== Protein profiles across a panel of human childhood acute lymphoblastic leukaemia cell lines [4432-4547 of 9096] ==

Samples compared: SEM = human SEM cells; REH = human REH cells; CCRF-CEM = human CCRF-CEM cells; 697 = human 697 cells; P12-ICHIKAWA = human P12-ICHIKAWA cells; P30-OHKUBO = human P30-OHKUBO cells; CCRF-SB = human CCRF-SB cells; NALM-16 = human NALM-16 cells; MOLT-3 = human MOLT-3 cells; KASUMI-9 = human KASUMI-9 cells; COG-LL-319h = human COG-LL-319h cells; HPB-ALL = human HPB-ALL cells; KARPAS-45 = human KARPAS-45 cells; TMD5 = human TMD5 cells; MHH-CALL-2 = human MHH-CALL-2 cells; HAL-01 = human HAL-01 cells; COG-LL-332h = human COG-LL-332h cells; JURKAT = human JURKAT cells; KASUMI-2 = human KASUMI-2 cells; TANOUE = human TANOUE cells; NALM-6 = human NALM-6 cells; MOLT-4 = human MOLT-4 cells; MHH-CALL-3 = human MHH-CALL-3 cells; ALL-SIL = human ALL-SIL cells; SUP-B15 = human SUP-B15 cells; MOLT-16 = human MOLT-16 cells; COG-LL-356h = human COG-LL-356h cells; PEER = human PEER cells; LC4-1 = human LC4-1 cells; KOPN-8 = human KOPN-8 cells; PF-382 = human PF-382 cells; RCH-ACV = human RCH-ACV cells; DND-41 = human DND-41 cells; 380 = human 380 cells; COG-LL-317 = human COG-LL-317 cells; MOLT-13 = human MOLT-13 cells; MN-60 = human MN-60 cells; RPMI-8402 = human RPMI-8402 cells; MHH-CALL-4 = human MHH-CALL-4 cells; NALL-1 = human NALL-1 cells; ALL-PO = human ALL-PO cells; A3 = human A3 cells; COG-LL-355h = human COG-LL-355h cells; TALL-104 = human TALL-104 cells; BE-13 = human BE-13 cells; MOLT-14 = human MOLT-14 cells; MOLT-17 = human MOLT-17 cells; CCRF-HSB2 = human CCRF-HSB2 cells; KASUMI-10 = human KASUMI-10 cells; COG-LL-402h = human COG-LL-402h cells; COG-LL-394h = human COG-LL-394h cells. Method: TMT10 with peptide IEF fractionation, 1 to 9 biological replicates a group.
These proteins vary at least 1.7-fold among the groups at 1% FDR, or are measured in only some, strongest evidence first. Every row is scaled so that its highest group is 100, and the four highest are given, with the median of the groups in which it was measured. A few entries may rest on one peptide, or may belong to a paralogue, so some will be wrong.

- KIFBP KIF-binding protein [Q96EK5] | PEER (100), BE-13 (100), NALM-16 (98), RPMI-8402 (94), median of 51 (74)
- CNOT6L CCR4-NOT transcription complex subunit 6 like [ENSP00000425571.2] | SUP-B15 (100), HPB-ALL (99), ALL-PO (91), NALL-1 (89), median of 51 (70)
- EIF3J Eukaryotic translation initiation factor 3 subunit J [O75822] | JURKAT (100), NALM-6 (84), A3 (76), TANOUE (62), median of 51 (37)
- BLOC1S2 Biogenesis of lysosome-related organelles complex 1 subunit 2 [Q6QNY1] | COG-LL-394h (100), TALL-104 (92), MN-60 (86), COG-LL-355h (80), median of 51 (61)
- SGSM3 Small G protein signaling modulator 3 [Q96HU1] | COG-LL-402h (100), KOPN-8 (95), KASUMI-2 (94), 697 (94), median of 51 (54)
- C1QBP Complement component 1 Q subcomponent-binding protein, mitochondrial [Q07021] | MN-60 (100), ALL-PO (94), 697 (90), A3 (84), median of 51 (69)
- CHST10 Carbohydrate sulfotransferase 10 [O43529] | BE-13 (100), JURKAT (98), A3 (97), KASUMI-10 (95), median of 51 (57)
- TXNIP Thioredoxin-interacting protein [Q9H3M7] | TALL-104 (100), MHH-CALL-4 (74), COG-LL-355h (72), CCRF-HSB2 (42), median of 51 (25)
- PPIL4 Peptidyl-prolyl cis-trans isomerase-like 4 [Q8WUA2] | ALL-PO (100), REH (91), DND-41 (90), P12-ICHIKAWA (88), median of 51 (66)
- MYBBP1A Myb-binding protein 1A [Q9BQG0] | TANOUE (100), MN-60 (94), ALL-PO (93), 697 (80), median of 51 (56)
- FARP2 FERM, ARHGEF and pleckstrin domain-containing protein 2 [O94887] | 697 (100), CCRF-SB (91), COG-LL-356h (89), TANOUE (88), median of 51 (55)
- ZKSCAN8 Zinc finger protein with KRAB and SCAN domains 8 [Q15776] | P30-OHKUBO (100), HPB-ALL (92), MHH-CALL-2 (90), LC4-1 (86), median of 51 (69)
- RALA Ras-related protein Ral-A [P11233] | ALL-PO (100), TANOUE (98), PEER (98), REH (88), median of 51 (70)
- HYKK Hydroxylysine kinase [A2RU49] | KARPAS-45 (100), A3 (97), COG-LL-332h (88), MOLT-3 (86), median of 44 (38)
- SNAPC4 snRNA-activating protein complex subunit 4 [Q5SXM2] | MN-60 (100), MHH-CALL-3 (93), ALL-SIL (88), MOLT-4 (86), median of 51 (66)
- MELK Maternal embryonic leucine zipper kinase [Q14680] | HPB-ALL (100), MOLT-17 (89), PF-382 (87), COG-LL-317 (86), median of 51 (64)
- CEP164 Centrosomal protein of 164 kDa [Q9UPV0] | MN-60 (100), CCRF-CEM (96), COG-LL-317 (94), MHH-CALL-2 (91), median of 51 (76)
- PIK3R1 phosphoinositide-3-kinase regulatory subunit 1 [ENSP00000428566.1] | COG-LL-394h (100), COG-LL-355h (91), COG-LL-402h (82), NALM-6 (61), median of 44 (24)
- FA2H Fatty acid 2-hydroxylase [Q7L5A8] | PF-382 (100), P12-ICHIKAWA (80), COG-LL-355h (16), NALM-16 (15), median of 22 (10)
- DNA2 DNA replication ATP-dependent helicase/nuclease DNA2 [P51530] | HPB-ALL (100), KARPAS-45 (86), MOLT-16 (66), MOLT-3 (59), median of 51 (44)
- CHRAC1 Chromatin accessibility complex protein 1 [Q9NRG0] | ALL-SIL (100), HPB-ALL (93), DND-41 (89), TANOUE (86), median of 51 (66)
- RAD51C DNA repair protein RAD51 homolog 3 [O43502] | MOLT-4 (100), HPB-ALL (92), KARPAS-45 (91), JURKAT (90), median of 51 (64)
- IRX3 Iroquois-class homeodomain protein IRX-3 [P78415] | DND-41 (100), P12-ICHIKAWA (76), CCRF-CEM (66), MOLT-4 (61), median of 33 (12)
- RMI1 RecQ-mediated genome instability protein 1 [Q9H9A7] | COG-LL-394h (100), MHH-CALL-3 (90), MOLT-13 (88), 380 (84), median of 51 (70)
- LCORL Ligand-dependent nuclear receptor corepressor-like protein [Q8N3X6] | TMD5 (100), COG-LL-332h (85), HPB-ALL (80), JURKAT (78), median of 51 (57)
- UFL1 E3 UFM1-protein ligase 1 [O94874] | DND-41 (100), CCRF-SB (100), TALL-104 (99), ALL-SIL (96), median of 51 (75)
- FAM200C Protein FAM200C [Q8IZ13] | MOLT-14 (100), MOLT-13 (74), RPMI-8402 (70), COG-LL-394h (66), median of 51 (42)
- SUN2 Sad1 and UNC84 domain containing 2 [ENSP00000406941.1] | COG-LL-394h (100), TALL-104 (98), COG-LL-319h (60), MHH-CALL-3 (58), median of 51 (33)
- SYTL3 synaptotagmin like 3 [ENSP00000297239.9] | TALL-104 (100), HPB-ALL (24), TMD5 (23), COG-LL-332h (13), median of 14 (9)
- TAB2 TGF-beta-activated kinase 1 and MAP3K7-binding protein 2 [Q9NYJ8] | BE-13 (100), PEER (87), DND-41 (86), ALL-SIL (80), median of 51 (56)
- OBI1 ORC ubiquitin ligase 1 [Q5W0B1] | SUP-B15 (100), TANOUE (92), RCH-ACV (85), REH (84), median of 51 (63)
- HINT1 Adenosine 5'-monophosphoramidase HINT1 [P49773] | DND-41 (100), TALL-104 (94), A3 (93), KARPAS-45 (93), median of 51 (68)
- PHOSPHO2 Pyridoxal phosphate phosphatase PHOSPHO2 [Q8TCD6] | TALL-104 (100), A3 (88), PF-382 (64), JURKAT (64), median of 51 (47)
- TBC1D20 TBC1 domain family member 20 [Q96BZ9] | TALL-104 (100), DND-41 (86), P12-ICHIKAWA (82), COG-LL-355h (75), median of 51 (56)
- FRMD8 FERM domain-containing protein 8 [Q9BZ67] | KASUMI-10 (100), TALL-104 (92), MN-60 (85), TANOUE (79), median of 51 (55)
- P2RY8 S-geranylgeranyl-glutathione receptor P2RY8 [Q86VZ1] | COG-LL-394h (100), MHH-CALL-2 (51), BE-13 (47), KASUMI-10 (39), median of 51 (21)
- MESD LRP chaperone MESD [Q14696] | COG-LL-394h (100), TALL-104 (90), COG-LL-355h (90), TANOUE (88), median of 51 (68)
- LRRC57 Leucine-rich repeat-containing protein 57 [Q8N9N7] | COG-LL-394h (100), COG-LL-355h (99), TALL-104 (92), 380 (91), median of 51 (68)
- ANKRD30B Ankyrin repeat domain-containing protein 30B [Q9BXX2] | NALM-6 (100), MHH-CALL-3 (12), SUP-B15 (9), TMD5 (9), median of 14 (7)
- HNRNPH2 Heterogeneous nuclear ribonucleoprotein H2 [P55795] | KASUMI-10 (100), TMD5 (71), MHH-CALL-4 (69), COG-LL-402h (68), median of 51 (55)
- C15orf40 UPF0235 protein C15orf40 [Q8WUR7] | MN-60 (100), TANOUE (86), MHH-CALL-3 (84), MHH-CALL-2 (81), median of 51 (66)
- NRGN Neurogranin [Q92686] | TMD5 (100), LC4-1 (39), 697 (27), COG-LL-319h (27), median of 17 (19)
- STC2 Stanniocalcin-2 [O76061] | NALL-1 (100), CCRF-HSB2 (68), SUP-B15 (68), NALM-6 (64), median of 49 (19)
- P3H1 Prolyl 3-hydroxylase 1 [Q32P28] | ALL-PO (100), NALM-16 (95), 697 (90), RPMI-8402 (88), median of 51 (69)
- HDAC2 Histone deacetylase 2 [Q92769] | NALL-1 (100), RCH-ACV (99), MOLT-17 (96), DND-41 (95), median of 51 (79)
- ZNF397 Zinc finger protein 397 [Q8NF99] | COG-LL-355h (100), MOLT-14 (91), REH (81), MHH-CALL-4 (80), median of 51 (50)
- SUCLA2 succinate-CoA ligase ADP-forming beta subunit [ENSP00000493977.1] | BE-13 (100), TALL-104 (99), COG-LL-355h (94), MOLT-13 (92), median of 51 (75)
- DCAF16 DDB1- and CUL4-associated factor 16 [Q9NXF7] | MOLT-4 (100), MN-60 (95), REH (92), NALM-6 (89), median of 51 (65)
- PHYKPL 5-phosphohydroxy-L-lysine phospho-lyase [Q8IUZ5] | COG-LL-355h (100), KASUMI-10 (88), MHH-CALL-4 (76), DND-41 (70), median of 51 (38)
- UTRN utrophin [ENSP00000396276.2] | TALL-104 (100), KOPN-8 (77), NALM-6 (76), SEM (70), median of 51 (46)
- ACAP2 ArfGAP with coiled-coil, ankyrin repeat and PH domains 2 [ENSP00000412338.1] | MHH-CALL-3 (100), KASUMI-2 (95), COG-LL-319h (74), NALL-1 (67), median of 43 (36)
- IDH3G Isocitrate dehydrogenase [NAD] subunit gamma, mitochondrial [P51553] | COG-LL-356h (100), ALL-PO (96), MN-60 (87), CCRF-SB (86), median of 51 (62)
- FPGT fucose-1-phosphate guanylyltransferase [ENSP00000359935.3] | TALL-104 (100), CCRF-SB (70), ALL-PO (66), BE-13 (65), median of 51 (40)
- CCDC90B Coiled-coil domain-containing protein 90B, mitochondrial [Q9GZT6] | COG-LL-355h (100), TALL-104 (88), MN-60 (81), MHH-CALL-4 (77), median of 51 (45)
- GNPAT Dihydroxyacetone phosphate acyltransferase [O15228] | A3 (100), P30-OHKUBO (96), LC4-1 (94), KASUMI-2 (92), median of 51 (70)
- SEC16A Protein transport protein Sec16A [O15027] | ALL-PO (100), RPMI-8402 (92), SUP-B15 (83), HAL-01 (81), median of 51 (55)
- ZC2HC1A zinc finger C2HC-type containing 1A [ENSP00000427797.1] | LC4-1 (100), HAL-01 (85), MN-60 (54), HPB-ALL (45), median of 21 (15)
- ATP6AP1 V-type proton ATPase subunit S1 [Q15904] | COG-LL-355h (100), KASUMI-10 (93), NALM-16 (90), MOLT-13 (83), median of 51 (57)
- KLC2 Kinesin light chain 2 [Q9H0B6] | MOLT-3 (100), COG-LL-332h (85), CCRF-HSB2 (82), DND-41 (73), median of 51 (54)
- SPINK2 serine peptidase inhibitor, Kazal type 2 [ENSP00000425961.1] | KASUMI-9 (100), TALL-104 (64), P12-ICHIKAWA (46), PF-382 (43), median of 26 (12)
- DUS2 tRNA-dihydrouridine(20) synthase [NAD(P)+]-like [Q9NX74] | ALL-PO (100), CCRF-SB (98), COG-LL-356h (95), NALL-1 (86), median of 51 (68)
- MGAT1 Alpha-1,3-mannosyl-glycoprotein 2-beta-N-acetylglucosaminyltransferase [P26572] | TALL-104 (100), KASUMI-10 (89), MOLT-16 (84), CCRF-SB (75), median of 51 (50)
- KAT2A Histone acetyltransferase KAT2A [Q92830] | MOLT-4 (100), MOLT-13 (98), P12-ICHIKAWA (94), MOLT-3 (93), median of 51 (77)
- TUT1 Speckle targeted PIP5K1A-regulated poly(A) polymerase [Q9H6E5] | COG-LL-356h (100), KARPAS-45 (97), NALM-16 (92), KOPN-8 (91), median of 51 (72)
- FDPS Farnesyl pyrophosphate synthase [P14324] | CCRF-SB (100), COG-LL-356h (99), JURKAT (97), BE-13 (76), median of 51 (58)
- KIAA0232 Uncharacterized protein KIAA0232 [Q92628] | RPMI-8402 (100), RCH-ACV (89), CCRF-SB (89), COG-LL-317 (87), median of 51 (63)
- ERCC6 DNA excision repair protein ERCC-6 [Q03468] | TALL-104 (100), COG-LL-394h (83), KASUMI-10 (81), ALL-PO (74), median of 51 (56)
- MYO3A Myosin-IIIa [Q8NEV4] | COG-LL-402h (100), 380 (59), NALL-1 (44), MN-60 (28), median of 16 (11)
- KIFAP3 Kinesin-associated protein 3 [Q92845] | CCRF-SB (100), COG-LL-356h (90), CCRF-HSB2 (80), TALL-104 (74), median of 51 (49)
- CLOCK Circadian locomoter output cycles protein kaput [O15516] | TALL-104 (100), MHH-CALL-3 (72), CCRF-SB (65), KASUMI-10 (64), median of 51 (51)
- BNIP3 BCL2 interacting protein 3 [ENSP00000487769.1] | COG-LL-317 (100), COG-LL-319h (94), COG-LL-356h (74), MOLT-17 (70), median of 51 (26)
- ID3 DNA-binding protein inhibitor ID-3 [Q02535] | 380 (100), KOPN-8 (95), MHH-CALL-3 (89), NALM-16 (89), median of 51 (56)
- FITM2 Acyl-coenzyme A diphosphatase FITM2 [Q8N6M3] | NALM-6 (100), TALL-104 (89), 697 (87), COG-LL-394h (78), median of 51 (50)
- AP2A1 AP-2 complex subunit alpha-1 [O95782] | TALL-104 (100), COG-LL-394h (73), CCRF-SB (73), COG-LL-356h (72), median of 51 (55)
- MAK16 Protein MAK16 homolog [Q9BXY0] | ALL-PO (100), TANOUE (95), MN-60 (87), JURKAT (87), median of 51 (62)
- DNAJA4 DnaJ homolog subfamily A member 4 [Q8WW22] | COG-LL-356h (100), CCRF-SB (76), PF-382 (45), CCRF-CEM (34), median of 45 (11)
- ATP6V1H V-type proton ATPase subunit H [Q9UI12] | TALL-104 (100), KASUMI-10 (97), COG-LL-394h (95), PEER (82), median of 51 (61)
- ISOC2 Isochorismatase domain-containing protein 2 [Q96AB3] | KASUMI-10 (100), COG-LL-394h (88), TANOUE (82), MOLT-16 (80), median of 51 (57)
- RNASE6 Ribonuclease K6 [Q93091] | KASUMI-10 (100), COG-LL-355h (77), MOLT-13 (76), MOLT-14 (60), median of 36 (13)
- HECA Headcase protein homolog [Q9UBI9] | NALL-1 (100), ALL-PO (98), COG-LL-394h (98), ALL-SIL (88), median of 51 (58)
- PCMTD1 Protein-L-isoaspartate O-methyltransferase domain-containing protein 1 [Q96MG8] | MOLT-3 (100), DND-41 (78), HPB-ALL (72), COG-LL-402h (70), median of 51 (53)
- BAG1 BAG family molecular chaperone regulator 1 [Q99933] | HPB-ALL (100), MN-60 (96), ALL-SIL (94), NALM-6 (88), median of 51 (67)
- CREM cAMP-responsive element modulator [Q03060] | TALL-104 (100), KARPAS-45 (58), CCRF-SB (46), TMD5 (39), median of 32 (20)
- FDX2 Ferredoxin-2, mitochondrial [Q6P4F2] | A3 (100), KARPAS-45 (99), TMD5 (87), ALL-PO (87), median of 51 (63)
- PLCD1 1-phosphatidylinositol 4,5-bisphosphate phosphodiesterase delta-1 [P51178] | PEER (100), KOPN-8 (89), BE-13 (84), COG-LL-394h (81), median of 51 (51)
- ZNF549 Zinc finger protein 549 [Q6P9A3] | P12-ICHIKAWA (100), 380 (82), COG-LL-319h (81), COG-LL-317 (79), median of 51 (59)
- KDM1A Lysine-specific histone demethylase 1A [O60341] | RPMI-8402 (100), KARPAS-45 (97), CCRF-CEM (97), LC4-1 (96), median of 51 (83)
- SLC25A29 Mitochondrial basic amino acids transporter [Q8N8R3] | MOLT-13 (100), RPMI-8402 (82), CCRF-HSB2 (81), PEER (81), median of 51 (61)
- NPHP1 Nephrocystin-1 [O15259] | HAL-01 (100), MHH-CALL-2 (60), LC4-1 (52), A3 (50), median of 27 (21)
- PRKAG1 5'-AMP-activated protein kinase subunit gamma-1 [P54619] | TALL-104 (100), DND-41 (98), BE-13 (96), COG-LL-394h (91), median of 51 (66)
- CFDP1 Craniofacial development protein 1 [Q9UEE9] | RPMI-8402 (100), REH (99), KARPAS-45 (96), DND-41 (93), median of 51 (74)
- FKBP3 Peptidyl-prolyl cis-trans isomerase FKBP3 [Q00688] | NALM-16 (100), BE-13 (95), REH (80), RPMI-8402 (80), median of 51 (64)
- CYBA Cytochrome b-245 light chain [P13498] | CCRF-SB (100), COG-LL-356h (80), TANOUE (70), 380 (67), median of 51 (36)
- APOBEC2 C->U-editing enzyme APOBEC-2 [Q9Y235] | TANOUE (100), KASUMI-9 (96), P30-OHKUBO (55), MOLT-4 (29), median of 35 (15)
- GPNMB Transmembrane glycoprotein NMB [Q14956] | COG-LL-394h (100), PEER (21), ALL-PO (16), LC4-1 (15), median of 15 (9)
- KIF27 Kinesin-like protein KIF27 [Q86VH2] | MHH-CALL-3 (100), KASUMI-10 (96), MOLT-14 (94), LC4-1 (88), median of 51 (51)
- MYO9A Unconventional myosin-IXa [B2RTY4] | MHH-CALL-2 (100), CCRF-CEM (90), P12-ICHIKAWA (90), ALL-PO (87), median of 51 (75)
- CHMP2B Charged multivesicular body protein 2b [Q9UQN3] | RPMI-8402 (100), DND-41 (99), COG-LL-394h (95), MN-60 (94), median of 51 (75)
- TTYH3 Protein tweety homolog 3 [Q9C0H2] | COG-LL-402h (100), COG-LL-355h (77), COG-LL-317 (67), COG-LL-332h (58), median of 51 (34)
- IKBKG NF-kappa-B essential modulator [Q9Y6K9] | TALL-104 (100), KASUMI-10 (96), ALL-PO (83), PEER (80), median of 51 (66)
- SZT2 KICSTOR complex protein SZT2 [Q5T011] | ALL-PO (100), MN-60 (89), P12-ICHIKAWA (88), MOLT-14 (85), median of 51 (69)
- TOP3A DNA topoisomerase 3-alpha [Q13472] | COG-LL-394h (100), MOLT-13 (89), 380 (76), COG-LL-319h (74), median of 51 (61)
- AGPAT5 1-acyl-sn-glycerol-3-phosphate acyltransferase epsilon [Q9NUQ2] | ALL-PO (100), COG-LL-355h (87), COG-LL-356h (87), CCRF-SB (85), median of 51 (48)
- TMEM143 Transmembrane protein 143 [Q96AN5] | KARPAS-45 (100), COG-LL-394h (94), MHH-CALL-4 (90), KASUMI-10 (88), median of 51 (59)
- IFT22 Intraflagellar transport protein 22 homolog [Q9H7X7] | MOLT-14 (100), MOLT-3 (76), KASUMI-2 (74), CCRF-HSB2 (73), median of 51 (55)
- B4GAT1 Beta-1,4-glucuronyltransferase 1 [O43505] | PEER (100), A3 (79), TANOUE (76), BE-13 (73), median of 51 (51)
- AADAT Kynurenine/alpha-aminoadipate aminotransferase, mitochondrial [Q8N5Z0] | COG-LL-402h (100), RCH-ACV (91), KASUMI-9 (73), LC4-1 (72), median of 46 (18)
- FAM8A1 Protein FAM8A1 [Q9UBU6] | COG-LL-402h (100), KASUMI-9 (96), LC4-1 (80), COG-LL-319h (74), median of 51 (52)
- POLR3D DNA-directed RNA polymerase III subunit RPC4 [P05423] | TANOUE (100), ALL-PO (97), HPB-ALL (90), MN-60 (83), median of 51 (67)
- CHCHD10 Coiled-coil-helix-coiled-coil-helix domain-containing protein 10, mitochondrial [Q8WYQ3] | MOLT-17 (100), BE-13 (82), REH (81), COG-LL-356h (77), median of 51 (40)
- PWWP3A PWWP domain-containing DNA repair factor 3A [Q2TAK8] | P30-OHKUBO (100), COG-LL-394h (94), KOPN-8 (91), COG-LL-355h (88), median of 51 (61)
- LDHC lactate dehydrogenase C [ENSP00000439555.1] | COG-LL-394h (100), PEER (32), BE-13 (26), MOLT-14 (22), median of 23 (6)
- CARS2 Probable cysteine--tRNA ligase, mitochondrial [Q9HA77] | MN-60 (100), ALL-PO (100), HAL-01 (99), 697 (99), median of 51 (74)
- THAP6 THAP domain-containing protein 6 [Q8TBB0] | RPMI-8402 (100), P30-OHKUBO (63), MOLT-16 (63), ALL-PO (60), median of 44 (36)
- FYTTD1 UAP56-interacting factor [Q96QD9] | KASUMI-9 (100), MHH-CALL-2 (100), NALM-16 (100), COG-LL-402h (96), median of 51 (64)
- MTFR1 mitochondrial fission regulator 1 [ENSP00000430621.1] | CCRF-HSB2 (100), 697 (63), MOLT-3 (59), A3 (56), median of 51 (41)